**Protein distribution across nuclear, cytosolic and whole-cell fractions of mouse neural stem cells [1-358 of 4660]**

Mouse neural stem cells were fractionated into nuclear and cytosolic extracts, which were compared with unfractionated whole-cell input. The study asked which cytoskeletal proteins, such as the microtubule-associated protein MAP1B, reside in the nucleus of these cells. There, MAP1B is proposed to work with the BAF (SWI/SNF) chromatin-remodelling complex to control stem cell identity.

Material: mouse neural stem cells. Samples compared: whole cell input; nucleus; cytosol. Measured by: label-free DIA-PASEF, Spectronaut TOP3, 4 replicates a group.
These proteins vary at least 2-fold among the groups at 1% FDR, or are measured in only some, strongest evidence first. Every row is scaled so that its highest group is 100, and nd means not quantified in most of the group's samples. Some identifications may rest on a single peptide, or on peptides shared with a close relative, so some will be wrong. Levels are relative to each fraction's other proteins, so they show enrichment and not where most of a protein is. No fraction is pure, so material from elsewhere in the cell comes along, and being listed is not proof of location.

| Gene | whole cell input | nucleus | cytosol |
| --- | --- | --- | --- |
| Macroh2a1 | <1 | 100 | <1 |
| Top2b | <1 | 100 | 2 |
| Macroh2a2 | <1 | 100 | 2 |
| Tmpo | 39 | 100 | 1 |
| Top2a | 2 | 100 | 4 |
| H2ax | 1 | 100 | 2 |
| Sall1 | 26 | 100 | 2 |
| Nup35 | 32 | 100 | 2 |
| Gatad2b | 14 | 100 | 2 |
| Smarca4 | 13 | 100 | 2 |
| Baz1b | 6 | 100 | 2 |
| Dach1 | 25 | 100 | 2 |
| Smarcb1 | 14 | 100 | 2 |
| Lbr | 68 | 100 | 2 |
| Smarcc1 | 11 | 100 | 2 |
| Arid1a | 15 | 100 | 2 |
| Smarcd3 | 14 | 100 | 2 |
| Smarcc2 | 15 | 100 | 2 |
| Dck | 43 | 2 | 100 |
| Chd7 | 13 | 100 | 2 |
| H2ac21 | 1 | 100 | 3 |
| Rcc1 | 19 | 100 | 1 |
| Adk | 44 | 3 | 100 |
| Smarcd1 | 15 | 100 | 3 |
| Adh5 | 44 | 2 | 100 |
| Tp53bp1 | 3 | 100 | 3 |
| Uba2 | 47 | 3 | 100 |
| Gatad2a | 14 | 100 | 3 |
| Wiz | 24 | 100 | 3 |
| Park7 | 49 | 3 | 100 |
| Nup210 | 32 | 100 | 3 |
| Rprd2 | 25 | 100 | 3 |
| Rif1 | 6 | 100 | 3 |
| Pfn2 | 46 | 3 | 100 |
| Mta1 | 12 | 100 | 3 |
| Acat2 | 47 | 4 | 100 |
| Pgpep1 | 54 | 3 | 100 |
| Impa1 | 49 | 3 | 100 |
| Scrn2 | 42 | 2 | 100 |
| Znf462 | 26 | 100 | 3 |
| Pbrm1 | 13 | 100 | 3 |
| Nup98 | 33 | 100 | 4 |
| Aco1 | 43 | 4 | 100 |
| Pafah1b3 | 44 | 3 | 100 |
| Scrn1 | 45 | 3 | 100 |
| Ahctf1 | 4 | 100 | 3 |
| Ehmt1 | 29 | 100 | 3 |
| Dcps | 43 | 4 | 100 |
| Ciapin1 | 46 | 4 | 100 |
| Hmgcs1 | 48 | 4 | 100 |
| Nasp | 52 | 4 | 100 |
| Mvd | 48 | 4 | 100 |
| Pggt1b | 61 | 2 | 100 |
| Smarce1 | 18 | 100 | 4 |
| Pea15 | 43 | 4 | 100 |
| Sae1 | 45 | 4 | 100 |
| Mat2a | 43 | 4 | 100 |
| Umps | 50 | 4 | 100 |
| Hdac8 | 55 | 4 | 100 |
| Pogz | 21 | 100 | 4 |
| H4c1 | 3 | 100 | 6 |
| Uba6 | 50 | 5 | 100 |
| Pbk | 52 | 4 | 100 |
| Spr | 46 | 4 | 100 |
| Mdc1 | 5 | 100 | 4 |
| Mecp2 | 4 | 100 | 5 |
| Ddah1 | 46 | 4 | 100 |
| Hint1 | 51 | 3 | 100 |
| Mat2b | 43 | 4 | 100 |
| Fabp7 | 45 | 4 | 100 |
| Taldo1 | 46 | 4 | 100 |
| Tbcb | 46 | 4 | 100 |
| Acly | 43 | 5 | 100 |
| Shmt1 | 44 | 4 | 100 |
| Adnp | 21 | 100 | 4 |
| Tor1aip1 | 41 | 100 | 5 |
| Cryz | 44 | 5 | 100 |
| Pafah1b2 | 48 | 5 | 100 |
| Mbd3 | 17 | 100 | 5 |
| Aacs | 50 | 5 | 100 |
| Ehmt2 | 28 | 100 | 4 |
| Ahcy | 49 | 5 | 100 |
| Smpd4 | 37 | 100 | 5 |
| Gdi1 | 43 | 5 | 100 |
| Prep | 48 | 5 | 100 |
| Uhrf1 | 23 | 100 | 4 |
| Smarca5 | 8 | 100 | 4 |
| Pebp1 | 52 | 3 | 100 |
| Bcat1 | 46 | 5 | 100 |
| Tkfc | 49 | 4 | 100 |
| Rnaseh1 | 3 | 100 | 3 |
| Nme2 | 48 | 5 | 100 |
| Nae1 | 43 | 4 | 100 |
| Dmap1 | 12 | 100 | 4 |
| Mettl1 | 39 | 6 | 100 |
| Fdps | 48 | 5 | 100 |
| Cradd | 74 | 2 | 100 |
| Gbe1 | 41 | 5 | 100 |
| Pfas | 48 | 4 | 100 |
| Gsr | 45 | 6 | 100 |
| Nup54 | 34 | 100 | 5 |
| Lta4h | 46 | 5 | 100 |
| Hmbox1 | 29 | 100 | 4 |
| Znf512 | 54 | 100 | 4 |
| Clic4 | 48 | 5 | 100 |
| Arhgef18 | 53 | 5 | 100 |
| Ipo11 | 50 | 6 | 100 |
| Tbca | 37 | 4 | 100 |
| Ncoa5 | 18 | 100 | 4 |
| Psip1 | 5 | 100 | 7 |
| Bsn | 25 | 100 | 4 |
| Phip | 3 | 100 | 5 |
| Ttll12 | 47 | 6 | 100 |
| Smap | 48 | 5 | 100 |
| Dnttip2 | 9 | 100 | 3 |
| Nans | 47 | 6 | 100 |
| Glo1 | 44 | 5 | 100 |
| Rnf114 | 50 | 5 | 100 |
| Pmm2 | 46 | 5 | 100 |
| Heatr3 | 46 | 5 | 100 |
| Hmgn3 | 3 | 100 | 2 |
| Rrm1 | 49 | 5 | 100 |
| Psat1 | 46 | 4 | 100 |
| Tkt | 47 | 5 | 100 |
| Baz1a | 13 | 100 | 4 |
| Champ1 | 33 | 100 | 5 |
| Pfkl | 51 | 6 | 100 |
| Nxn | 49 | 5 | 100 |
| Sh3bgrl | 25 | 4 | 100 |
| Stmn1 | 46 | 4 | 100 |
| Sfr1 | 53 | 6 | 100 |
| Foxp1 | 27 | 100 | 4 |
| Nr2e1 | 37 | 100 | 4 |
| Nrm | 33 | 100 | 6 |
| Fscn1 | 50 | 5 | 100 |
| Brd8 | 13 | 100 | 5 |
| Srm | 49 | 6 | 100 |
| Glrx3 | 51 | 6 | 100 |
| Ube2r2 | 49 | 6 | 100 |
| Gsto1 | 47 | 4 | 100 |
| Otub1 | 48 | 5 | 100 |
| Ctps1 | 51 | 6 | 100 |
| Anp32e | 50 | 5 | 100 |
| Dbi | 33 | 3 | 100 |
| Acot7 | 50 | 6 | 100 |
| Atic | 47 | 6 | 100 |
| Ube2g1 | 41 | 5 | 100 |
| Tiprl | 48 | 7 | 100 |
| Oga | 56 | 7 | 100 |
| Ube2l3 | 44 | 5 | 100 |
| Pom121 | 37 | 100 | 4 |
| Pgm1 | 45 | 4 | 100 |
| Mif | 56 | 5 | 100 |
| Mdh1 | 49 | 5 | 100 |
| Mpi | 53 | 6 | 100 |
| Ctcf | 10 | 100 | 4 |
| Adsl | 52 | 6 | 100 |
| Casp3 | 50 | 6 | 100 |
| Fto | 47 | 6 | 100 |
| Hdhd2 | 46 | 6 | 100 |
| Dpp3 | 47 | 6 | 100 |
| Thumpd1 | 43 | 6 | 100 |
| Mta2 | 14 | 100 | 5 |
| Rnpep | 41 | 5 | 100 |
| Gfus | 45 | 6 | 100 |
| Akr1b1 | 44 | 4 | 100 |
| Mtap | 51 | 5 | 100 |
| Brd4 | 18 | 100 | 5 |
| Uchl1 | 50 | 5 | 100 |
| Cndp2 | 42 | 6 | 100 |
| Gstm5 | 47 | 4 | 100 |
| Cad | 50 | 6 | 100 |
| Fasn | 50 | 7 | 100 |
| Gmppb | 50 | 7 | 100 |
| Ube2k | 54 | 7 | 100 |
| Psmd5 | 55 | 7 | 100 |
| Aars1 | 45 | 6 | 100 |
| Idh1 | 49 | 6 | 100 |
| Adi1 | 46 | 5 | 100 |
| Ranbp3 | 53 | 6 | 100 |
| Nampt | 53 | 6 | 100 |
| Usp3 | 24 | 100 | 5 |
| Dek | 17 | 100 | 6 |
| Mcmbp | 50 | 7 | 100 |
| Pou3f3 | 34 | 100 | 5 |
| Nmral1 | 47 | 4 | 100 |
| Pdxp | 47 | 6 | 100 |
| Hira | 21 | 100 | 5 |
| Nrdc | 44 | 6 | 100 |
| Akr1a1 | 47 | 6 | 100 |
| Arid2 | 16 | 100 | 6 |
| Rbp1 | 53 | 6 | 100 |
| Sh3bp5 | 2 | 100 | 2 |
| Galk1 | 49 | 5 | 100 |
| Nipbl | 16 | 100 | 5 |
| Nfix | 14 | 100 | 6 |
| Rnf213 | 5 | 100 | 8 |
| Psmg4 | 50 | 7 | 100 |
| Scaf4 | 24 | 100 | 7 |
| Itpa | 46 | 6 | 100 |
| Ldhb | 55 | 7 | 100 |
| Pgls | 46 | 5 | 100 |
| Gpr89 | 37 | 5 | 100 |
| Dpf2 | 18 | 100 | 4 |
| Raly | 10 | 100 | 6 |
| Psmd9 | 47 | 5 | 100 |
| Rad21 | 15 | 100 | 6 |
| Gclc | 43 | 5 | 100 |
| Bcl11b | 9 | 100 | 3 |
| Cbr1 | 45 | 5 | 100 |
| Bcl11a | 15 | 100 | 5 |
| Lmnb1 | 33 | 100 | 4 |
| Gstp1 | 48 | 7 | 100 |
| Wdr43 | 10 | 100 | 6 |
| Hmga2 | 5 | 100 | 5 |
| Clic1 | 42 | 6 | 100 |
| Tmem214 | 32 | 100 | 6 |
| Ptpa | 48 | 6 | 100 |
| Prdx6 | 57 | 7 | 100 |
| Carhsp1 | 27 | 5 | 100 |
| Psme4 | 47 | 7 | 100 |
| Sms | 43 | 7 | 100 |
| Nsfl1c | 55 | 5 | 100 |
| Rbm25 | 27 | 100 | 7 |
| Nolc1 | 14 | 100 | 5 |
| Tpi1 | 52 | 5 | 100 |
| Got1 | 45 | 5 | 100 |
| Adissp | 52 | 7 | 100 |
| Tyms | 57 | 8 | 100 |
| Idi1 | 46 | 6 | 100 |
| Gtf2i | 31 | 100 | 6 |
| Ctdspl2 | 6 | 100 | 3 |
| Psmb5 | 44 | 8 | 100 |
| Ube2v1 | 47 | 7 | 100 |
| Nudt2 | 46 | 7 | 100 |
| Aprt | 46 | 5 | 100 |
| Tsnax | 45 | 6 | 100 |
| Lasp1 | 33 | 6 | 100 |
| Psma3 | 48 | 8 | 100 |
| Ndc1 | 50 | 100 | 8 |
| Cnbp | 27 | 6 | 100 |
| Myg1 | 47 | 6 | 100 |
| Khdrbs3 | 8 | 100 | 5 |
| Gapdh | 56 | 5 | 100 |
| Txnrd1 | 45 | 6 | 100 |
| Brd7 | 16 | 100 | 7 |
| Psmg3 | 49 | 7 | 100 |
| Gpi | 48 | 5 | 100 |
| Ppp1r14b | 50 | 7 | 100 |
| Noxa1 | 73 | 3 | 100 |
| Ppp1r7 | 43 | 6 | 100 |
| Nop56 | 7 | 100 | 6 |
| Pgp | 39 | 6 | 100 |
| Rps6ka3 | 54 | 8 | 100 |
| Ppp5c | 46 | 7 | 100 |
| Psmg1 | 57 | 7 | 100 |
| Gyg1 | 51 | 7 | 100 |
| Acp1 | 47 | 6 | 100 |
| Pcyt1b | 46 | 2 | 100 |
| Nit2 | 49 | 6 | 100 |
| Pgam1 | 50 | 6 | 100 |
| Dhfr | 48 | 5 | 100 |
| Mri1 | 51 | 8 | 100 |
| Pnp | 45 | 6 | 100 |
| Ckb | 50 | 8 | 100 |
| Cand2 | 58 | 8 | 100 |
| Ptma | 67 | 5 | 100 |
| Sgta | 58 | 8 | 100 |
| Adrm1 | 49 | 8 | 100 |
| Osgep | 51 | 6 | 100 |
| Lage3 | 50 | 8 | 100 |
| Huwe1 | 52 | 8 | 100 |
| Hat1 | 55 | 8 | 100 |
| Ppm1g | 53 | 8 | 100 |
| Abraxas2 | 47 | 7 | 100 |
| Adss2 | 49 | 6 | 100 |
| Hmga1 | 5 | 100 | 6 |
| Usp14 | 50 | 9 | 100 |
| Vcan | 41 | 7 | 100 |
| Memo1 | 44 | 8 | 100 |
| Snx29 | 47 | 6 | 100 |
| Mtr | 45 | 5 | 100 |
| Qdpr | 42 | 8 | 100 |
| Glod4 | 48 | 7 | 100 |
| Chd4 | 12 | 100 | 5 |
| Numa1 | 9 | 100 | 6 |
| Dbnl | 44 | 8 | 100 |
| Gsta4 | 44 | 7 | 100 |
| Usp47 | 51 | 8 | 100 |
| Tsn | 51 | 8 | 100 |
| Zeb2 | 26 | 100 | 7 |
| Pycr3 | 59 | 8 | 100 |
| Pmvk | 55 | 7 | 100 |
| Pbp2 | 66 | 3 | 100 |
| Prdx1 | 50 | 7 | 100 |
| Clns1a | 55 | 7 | 100 |
| Nudt3 | 44 | 6 | 100 |
| Nr2f1 | 33 | 100 | 8 |
| Arl3 | 51 | 6 | 100 |
| Esd | 47 | 6 | 100 |
| Thoc1 | 10 | 100 | 7 |
| Pts | 46 | 6 | 100 |
| Cpne3 | 46 | 7 | 100 |
| Cpne1 | 49 | 8 | 100 |
| Pitpnb | 61 | 9 | 100 |
| Neurod2 | 22 | 100 | 8 |
| Atg4b | 56 | 8 | 100 |
| Samhd1 | 52 | 9 | 100 |
| Prdm16 | 27 | 100 | 7 |
| Apeh | 50 | 7 | 100 |
| Grhpr | 44 | 9 | 100 |
| Nt5c3b | 47 | 6 | 100 |
| Dstn | 49 | 7 | 100 |
| Sp3 | 12 | 100 | 7 |
| Hemk2 | 48 | 5 | 100 |
| Rnh1 | 50 | 7 | 100 |
| Kmt2d | 26 | 100 | 7 |
| Dnpep | 45 | 9 | 100 |
| Arhgdia | 50 | 7 | 100 |
| Psmb4 | 46 | 10 | 100 |
| Cdk4 | 50 | 9 | 100 |
| Gnpnat1 | 43 | 8 | 100 |
| Thumpd3 | 58 | 9 | 100 |
| Nek9 | 66 | 9 | 100 |
| Cmpk1 | 46 | 7 | 100 |
| Top1 | 10 | 100 | 7 |
| Mettl26 | 47 | 8 | 100 |
| Prmt5 | 47 | 9 | 100 |
| Slc4a1 | 91 | 100 | 6 |
| Hdgfl3 | 5 | 100 | 10 |
| Asns | 50 | 8 | 100 |
| Ppp6c | 54 | 8 | 100 |
| Thoc2 | 8 | 100 | 6 |
| Rpe | 49 | 6 | 100 |
| Mta3 | 17 | 100 | 8 |
| Fbxo22 | 45 | 7 | 100 |
| Gars1 | 47 | 9 | 100 |
| Ube3a | 55 | 10 | 100 |
| Prr12 | 31 | 100 | 7 |
| Cd9 | 3 | 100 | 4 |
| Nme1 | 50 | 7 | 100 |
| Wdr77 | 46 | 8 | 100 |
| Aldoa | 51 | 7 | 100 |
| Papss1 | 55 | 8 | 100 |
| Bcl7c | 18 | 100 | 7 |
| Cotl1 | 51 | 8 | 100 |
| Pfdn2 | 48 | 8 | 100 |
| Tpx2 | 22 | 100 | 8 |
| Fbl | 8 | 100 | 8 |
| St13 | 58 | 9 | 100 |
| Uchl3 | 51 | 7 | 100 |
| Dnmt1 | 18 | 100 | 8 |
| Ppa1 | 51 | 7 | 100 |
| Fabp5 | 33 | 3 | 100 |
| Hp1bp3 | 20 | 100 | 6 |
| Prps2 | 52 | 10 | 100 |
| Jpt2 | 35 | 5 | 100 |
| Znf326 | 26 | 100 | 9 |

Many BAF complex subunits (Smarca4, Smarcb1, Smarcc1, Smarcc2, Smarcd1, Smarcd3, Arid1a) peak sharply in the nuclear fraction, alongside histone variants, topoisomerase II and nucleoporins. Inner nuclear membrane proteins such as Lbr and Tmpo also peak there, showing that the nuclear envelope travels with the nuclei. Soluble metabolic enzymes such as Dck, Adk, Adh5 and Park7 peak in the cytosol.